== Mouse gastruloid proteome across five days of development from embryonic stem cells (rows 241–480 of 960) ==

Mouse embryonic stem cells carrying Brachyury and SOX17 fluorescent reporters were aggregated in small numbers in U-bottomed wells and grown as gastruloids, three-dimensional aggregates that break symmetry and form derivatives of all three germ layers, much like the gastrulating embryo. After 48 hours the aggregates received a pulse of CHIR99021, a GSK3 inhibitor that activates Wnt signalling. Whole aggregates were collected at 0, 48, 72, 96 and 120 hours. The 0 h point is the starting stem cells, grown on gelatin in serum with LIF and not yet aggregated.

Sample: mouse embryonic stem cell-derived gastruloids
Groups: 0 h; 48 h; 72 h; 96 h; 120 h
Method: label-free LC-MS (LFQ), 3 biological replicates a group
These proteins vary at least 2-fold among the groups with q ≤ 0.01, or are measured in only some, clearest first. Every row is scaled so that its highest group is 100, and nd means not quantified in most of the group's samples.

Gene,Description,0 h,48 h,72 h,96 h,120 h
Arfgap2,ADP-ribosylation factor GTPase-activating protein 2,34,67,89,93,100
Cpd,Carboxypeptidase D,25,25,50,84,100
Ssbp3,Single-stranded DNA-binding protein 3,25,64,68,74,100
Eif4a2,Eukaryotic initiation factor 4A-II,100,41,33,32,40
Ube2s,Ubiquitin-conjugating enzyme E2 S,37,100,52,41,44
Maged2,Melanoma-associated antigen D1,30,51,76,94,100
Tagln2,Transgelin-2,100,48,39,45,51
Zdbf2,DBF4-type zinc finger-containing protein 2 homolog,27,37,70,100,64
Vim,Vimentin,99,65,44,100,95
Glrx,Glutaredoxin-1,80,100,56,35,28
H1-2,Histone H1.2,99,34,54,69,100
Apobec3,DNA dC->dU-editing enzyme APOBEC-3,100,69,52,32,22
Helb,DNA helicase B,100,84,62,47,35
Galk1,Galactokinase,100,53,40,52,73
Mtrr,Methionine synthase reductase,100,41,31,31,25
Capg,Macrophage-capping protein,91,91,100,64,34
H1-3,Histone H1.3,82,35,66,81,100
Fbxo15,F-box only protein 15,100,36,20,nd,18
Hmox1,Heme oxygenase 1,38,100,64,45,35
Tasor,Protein TASOR,94,100,56,32,27
Esyt1,Extended synaptotagmin-1,100,29,25,34,40
Pls3,Plastin-3,36,87,100,98,98
Znf106,Zinc finger protein 106,100,40,44,23,37
Clybl,"Citramalyl-CoA lyase, mitochondrial",100,30,35,47,53
Sun1,SUN domain-containing protein 1,100,55,40,32,34
Septin9,Septin-9,74,39,64,91,100
Pecr,Peroxisomal trans-2-enoyl-CoA reductase,100,61,38,31,33
Csrp2,Cysteine and glycine-rich protein 2,100,65,34,34,37
Zscan10,Zinc finger and SCAN domain-containing protein 10,58,100,95,55,31
Bcat1,"Branched-chain-amino-acid aminotransferase, cytosolic",67,36,70,100,60
Eef1akmt1,EEF1A lysine methyltransferase 1,33,76,100,88,59
Tead1,Transcriptional enhancer factor TEF-1,92,28,58,80,100
Dhtkd1,2-oxoadipate dehydrogenase complex component E1,100,34,33,23,24
Chd7,Chromodomain-helicase-DNA-binding protein 7,39,50,61,76,100
Tpm4,Tropomyosin alpha-4 chain,39,43,54,86,100
Eras,GTPase ERas,100,81,46,24,nd
Trim28,Transcription intermediary factor 1-beta,100,68,48,42,45
Zc3hav1l,Zinc finger CCCH-type antiviral protein 1-like,28,28,44,51,100
Hells,Lymphocyte-specific helicase,82,100,56,41,40
Bend3,BEN domain-containing protein 3,36,100,91,69,54
Arhgap32,Rho GTPase-activating protein 32,57,100,23,nd,24
Alg13,UDP-N-acetylglucosamine transferase subunit ALG13,100,58,80,47,23
Atg4b,Cysteine protease ATG4B,37,36,69,89,100
Gls,"Glutaminase kidney isoform, mitochondrial",35,74,96,100,94
Lamc1,Laminin subunit gamma-1,100,31,32,32,51
Stmn1,Stathmin,100,78,41,36,49
Niban2,Protein Niban 2,100,70,51,39,40
Suz12,Polycomb protein Suz12,100,65,41,40,44
Ube2c,Ubiquitin-conjugating enzyme E2 C,36,100,57,55,59
Dnajc21,DnaJ homolog subfamily C member 21,100,97,55,37,26
Pdlim1,PDZ and LIM domain protein 1,87,100,71,49,33
Gm14295,"Novel KRAB box and zinc finger, C2H2 type domain containing protein",100,52,41,28,35
Uhrf1,E3 ubiquitin-protein ligase UHRF1,40,65,81,88,100
Zmynd8,"Zinc finger, MYND-type containing 8",43,62,100,97,93
Selenot,Thioredoxin reductase-like selenoprotein T,30,100,97,99,93
Fkbp5,Peptidyl-prolyl cis-trans isomerase FKBP5,100,67,55,40,41
Sqstm1,Sequestosome-1,56,100,72,58,38
Kank2,KN motif and ankyrin repeat domain-containing protein 2,100,nd,35,31,27
Aars1,"Alanine--tRNA ligase, cytoplasmic",100,46,52,47,38
Twf2,Twinfilin-2,67,100,59,42,37
Psph,Phosphoserine phosphatase,100,40,41,39,40
Icam1,Intercellular adhesion molecule 1,100,24,nd,nd,nd
Eed,Polycomb protein EED,100,57,47,43,41
Rpl32,Large ribosomal subunit protein eL32,93,31,66,88,100
Hebp1,Heme-binding protein 1,100,81,36,29,32
Rif1,Telomere-associated protein RIF1,100,77,60,52,39
Parvb,Beta-parvin,100,30,nd,nd,nd
Psme2,Proteasome activator complex subunit 2,34,100,82,84,83
Ca2,Carbonic anhydrase 2,30,70,100,94,50
Hmmr,Hyaluronan mediated motility receptor,100,49,40,38,36
Enah,Protein enabled homolog,100,83,49,32,28
Asrgl1,Isoaspartyl peptidase/L-asparaginase,100,37,41,39,58
Gsn,Gelsolin,100,25,27,nd,24
Cdk4,Cyclin-dependent kinase 4,39,71,75,95,100
Setx,Probable helicase senataxin,24,100,63,47,38
Znf428,Zinc finger protein 428,37,55,98,100,68
Coro7,Coronin-7,47,38,84,99,100
Impa2,Inositol monophosphatase 2,100,62,45,42,31
Sqle,Squalene monooxygenase,32,100,73,67,61
Ogfr,Opioid growth factor receptor,37,69,83,100,85
Fkbp6,Inactive peptidyl-prolyl cis-trans isomerase FKBP6,100,55,29,nd,nd
Limd2,LIM domain-containing protein 2,28,62,64,85,100
Srrm1,Serine/arginine repetitive matrix protein 1,100,28,53,67,82
Aldh18a1,Delta-1-pyrroline-5-carboxylate synthase,100,42,48,61,69
Ergic1,Endoplasmic reticulum-Golgi intermediate compartment protein 1,63,37,58,84,100
Nt5dc2,5'-nucleotidase domain containing 2,36,65,66,77,100
Gpc4,Glypican-4,24,60,52,82,100
Nudt19,Acyl-coenzyme A diphosphatase NUDT19,31,100,56,50,nd
Peg10,Retrotransposon-derived protein PEG10,100,33,61,87,79
Poglut2,Protein O-glucosyltransferase 2,40,28,53,78,100
Slc38a2,Sodium-coupled neutral amino acid symporter 2,nd,100,22,nd,nd
Scd2/Scd3,Stearoyl-CoA desaturase 2,26,41,100,84,87
Znf326,DBIRD complex subunit ZNF326,37,77,69,79,100
Prkra,Interferon-inducible double-stranded RNA-dependent protein kinase activator A,39,39,51,69,100
Ash2l,Set1/Ash2 histone methyltransferase complex subunit ASH2,100,75,54,42,49
Obsl1,Obscurin-like protein 1,28,31,53,68,100
Ephx2,Bifunctional epoxide hydrolase 2,100,35,58,75,64
Anxa2,Annexin A2,100,42,24,24,36
Ecpas,Proteasome adapter and scaffold protein ECM29,49,44,75,94,100
Lin28a,Protein lin-28 homolog A,46,70,100,97,94
Capn5,Calpain-5,100,19,nd,nd,nd
Xrn1,5'-3' exoribonuclease 1,32,nd,42,69,100
Sec14l1,SEC14-like protein 1,100,43,34,27,nd
Akap1,"A-kinase anchor protein 1, mitochondrial",100,80,54,45,38
Ddah1,"N(G),N(G)-dimethylarginine dimethylaminohydrolase 1",100,23,nd,37,50
Akr1b8,Aldose reductase-related protein 2,69,100,64,37,31
Slc29a1,Equilibrative nucleoside transporter 1,100,36,66,54,27
Hpcal1,Hippocalcin-like protein 1,50,37,40,54,100
Lasp1,LIM and SH3 domain protein 1,100,58,43,35,41
Apeh,Acylamino-acid-releasing enzyme,47,42,70,96,100
Nmral1,NmrA-like family domain-containing protein 1,37,37,40,61,100
Grcc10,Protein C10,37,25,34,77,100
Commd3,COMM domain-containing protein 3,38,40,46,76,100
Mogs,Mannosyl-oligosaccharide glucosidase,37,45,57,69,100
G6pdx,Glucose-6-phosphate 1-dehydrogenase X,44,100,85,73,61
Iqgap1,Ras GTPase-activating-like protein IQGAP1,55,100,82,59,44
Add1,Alpha-adducin,43,41,47,75,100
Ca3,Carbonic anhydrase 3,nd,nd,30,54,100
Hsp90aa1,Heat shock protein HSP 90-alpha,92,100,71,53,46
Oga,Protein O-GlcNAcase,41,56,82,100,99
Eif1/Eif1b,Eukaryotic translation initiation factor 1,32,100,78,67,62
Tcf25,Ribosome quality control complex subunit TCF25,32,96,100,85,76
Krt8,"Keratin, type II cytoskeletal 8",61,32,25,58,100
Tle4/Tle1,Transducin-like enhancer protein 4,31,100,50,34,29
Aim2,Interferon-inducible protein AIM2,100,84,75,51,33
Cat,Catalase,41,100,60,46,39
Nnt,"NAD(P) transhydrogenase, mitochondrial",41,51,75,100,83
Arl6ip5,PRA1 family protein 3,100,33,38,57,51
Morf4l2,Mortality factor 4-like protein 2,39,83,100,75,52
Txlng,Gamma-taxilin,65,100,58,43,40
Mta3,Metastasis-associated protein MTA3,76,100,63,42,37
Rap1gds1,Rap1 GTPase-GDP dissociation stimulator 1,42,63,75,97,100
Gng12,Guanine nucleotide-binding protein G(I)/G(S)/G(O) subunit gamma-12,51,nd,29,46,100
Prdx6,Peroxiredoxin-6,47,100,73,61,58
Yes1,Tyrosine-protein kinase Yes,100,37,44,57,75
Rpl37,Large ribosomal subunit protein eL37,100,27,56,55,88
Zfp36l2,mRNA decay activator protein ZFP36L2,27,100,78,69,52
Farp1,"FERM, ARHGEF and pleckstrin domain-containing protein 1",27,nd,47,75,100
Acads,"Short-chain specific acyl-CoA dehydrogenase, mitochondrial",100,52,45,51,59
Fyttd1,UAP56-interacting factor,69,30,48,62,100
Arid3a,AT-rich interactive domain-containing protein 3A,40,nd,34,58,100
Ccar2,Cell cycle and apoptosis regulator protein 2,47,42,56,70,100
Pgm2,Phosphopentomutase,100,68,41,44,46
Palm3,Paralemmin-3,100,72,42,31,nd
Mfge8,Lactadherin,100,43,34,44,61
Ada,Adenosine deaminase,100,42,41,77,79
Zcchc3,Zinc finger CCHC domain-containing protein 3,33,35,54,84,100
Rnf213,E3 ubiquitin-protein ligase RNF213,37,34,42,58,100
Bclaf3,BCLAF1 and THRAP3 family member 3,100,66,45,26,34
Rsrc2,Arginine/serine-rich coiled-coil protein 2,100,30,49,53,65
Cryz,Quinone oxidoreductase,100,47,39,44,61
Nudt9,"ADP-ribose pyrophosphatase, mitochondrial",54,100,76,53,39
Cdh1,Cadherin-1,66,100,87,68,36
Msi2,RNA-binding protein Musashi homolog 2,45,47,39,58,100
Nucb2,Nucleobindin-2,59,37,58,75,100
Fbxo22,F-box only protein 22,100,95,79,56,43
Galnt2,Polypeptide N-acetylgalactosaminyltransferase 2,62,29,52,59,100
Got1,"Aspartate aminotransferase, cytoplasmic",100,51,59,63,47
Slc25a20,Mitochondrial carnitine/acylcarnitine carrier protein,100,43,28,28,32
Mcam,Cell surface glycoprotein MUC18,100,99,40,nd,nd
Ckmt1,"Creatine kinase U-type, mitochondrial",100,31,50,42,41
Aco1,Cytoplasmic aconitate hydratase,66,39,48,71,100
Lsr,Lipolysis-stimulated lipoprotein receptor,36,78,100,91,86
Ranbp17,Ran-binding protein 17,100,53,41,35,38
Fdft1,Squalene synthase,42,100,66,50,44
Cdx2,Homeobox protein CDX-2,nd,nd,nd,33,100
Tspan13,Tetraspanin-13,48,36,77,100,51
Igf2r,Cation-independent mannose-6-phosphate receptor,100,50,76,69,45
Pdcl,Phosducin-like protein,100,53,40,39,53
Fhl3,Four and a half LIM domains protein 3,35,80,88,100,67
Epb41l3,Band 4.1-like protein 3,33,27,61,68,100
Arfgef1,Brefeldin A-inhibited guanine nucleotide-exchange protein 1,62,36,57,89,100
H2bu2/H2bc26/H2bc21,H2B.U histone 2,35,38,62,78,100
Gstm1,Glutathione S-transferase Mu 1,66,100,65,43,42
Casp6,Caspase-6,30,40,48,62,100
Ugdh,UDP-glucose 6-dehydrogenase,54,100,65,46,50
Znrd2,Protein ZNRD2,36,100,66,36,34
Ska3,SKA complex subunit 3,100,96,63,48,42
Chchd2,Coiled-coil-helix-coiled-coil-helix domain-containing protein 2,55,100,62,39,34
Nup210,Nuclear pore membrane glycoprotein 210,66,39,51,67,100
Hirip3,HIRA-interacting protein 3,100,60,54,37,43
Elp5,Elongator complex protein 5,38,64,62,100,81
Trio,Triple functional domain protein,33,81,99,100,88
Acat1,"Acetyl-CoA acetyltransferase, mitochondrial",100,50,43,61,88
Nr6a1,Nuclear receptor subfamily 6 group A member 1,nd,nd,nd,27,100
Aldh6a1,"Methylmalonate-semialdehyde/malonate-semialdehyde dehydrogenase [acylating], mitochondrial",100,58,41,43,52
Znf516,Zinc finger protein 516,100,32,41,nd,83
Itga6,Integrin alpha-6,100,67,45,52,62
Nxn,Nucleoredoxin,42,92,74,82,100
Fcsk,L-fucose kinase,100,37,44,71,65
Myadm,Myeloid-associated differentiation marker,100,70,39,37,35
Eif4g3,Eukaryotic translation initiation factor 4 gamma 3,38,41,67,100,90
Pawr,PRKC apoptosis WT1 regulator protein,100,62,33,25,nd
Podxl,Podocalyxin,47,100,64,26,31
Sdhb,"Succinate dehydrogenase [ubiquinone] iron-sulfur subunit, mitochondrial",100,54,48,58,88
Slc27a4,Long-chain fatty acid transport protein 4,51,35,52,62,100
Usf1,Upstream stimulatory factor 1,28,100,39,33,41
Pdcd4,Programmed cell death protein 4,100,51,43,62,99
Etfa,"Electron transfer flavoprotein subunit alpha, mitochondrial",100,58,48,59,56
Nosip,Nitric oxide synthase-interacting protein,41,100,79,71,48
Arvcf,Splicing regulator ARVCF,93,38,50,86,100
Ndrg2,Protein NDRG2,100,53,51,nd,28
Cyb5a,Cytochrome b5,38,100,63,50,38
Gm6871,Predicted gene 6871,100,67,54,30,nd
Trim25,E3 ubiquitin/ISG15 ligase TRIM25,76,100,65,45,43
Dcxr,L-xylulose reductase,36,30,36,78,100
Mri1,Methylthioribose-1-phosphate isomerase,100,67,47,45,44
Rab5b,Ras-related protein Rab-5B,100,40,37,39,50
Snx6,Sorting nexin-6,89,45,56,88,100
Plod2,"Procollagen-lysine,2-oxoglutarate 5-dioxygenase 2",81,41,45,60,100
Abcb1b/Abcb1a,ATP-dependent translocase ABCB1,46,83,100,56,33
Lgalsl,Galectin-related protein,39,37,45,100,72
Acsl3,Fatty acid CoA ligase Acsl3,52,43,84,100,73
Dst,Dystonin,64,46,71,100,89
Vcan,Versican core protein,nd,nd,19,37,100
Tns3,Tensin-3,100,77,43,52,55
Clic1,Chloride intracellular channel protein 1,88,45,74,100,96
Xpnpep1,Xaa-Pro aminopeptidase 1,100,53,47,59,67
Khdrbs1,"KH domain-containing, RNA-binding, signal transduction-associated protein 1",49,50,100,98,71
Col18a1,Collagen alpha-1(XVIII) chain,52,100,78,38,76
Tes,Testin,35,34,52,100,54
Aldoc,Fructose-bisphosphate aldolase C,100,43,44,54,80
Sall1,Sal-like protein 1,80,97,63,35,100
Sort1,Sortilin,nd,34,60,100,96
Gpt2,Alanine aminotransferase 2,100,59,38,46,45
Ezh2,Histone-lysine N-methyltransferase EZH2,100,48,45,44,46
Hspbap1,HSPB1-associated protein 1,95,100,67,52,46
Mdk,Midkine,nd,nd,33,51,100
Hikeshi,Protein Hikeshi,78,100,50,49,38
Gna13,Guanine nucleotide-binding protein subunit alpha-13,100,58,44,47,58
Qser1,Glutamine and serine-rich protein 1,35,100,66,55,59
Rbm4,RNA-binding protein 4,41,61,83,99,100
Jarid2,Protein Jumonji,85,100,50,40,36
Baz1b,Tyrosine-protein kinase BAZ1B,56,49,65,74,100
Crot,Peroxisomal carnitine O-octanoyltransferase,36,32,44,100,60
Ank3,Ankyrin-3,37,34,49,85,100
Macf1,"Microtubule-actin cross-linking factor 1, isoforms 1/2/3/4",100,62,47,46,47
Actr1a,Alpha-centractin,47,53,61,83,100
Tubgcp3,Gamma-tubulin complex component 3,62,41,62,72,100
Mrfap1,MORF4 family-associated protein 1,36,80,63,100,68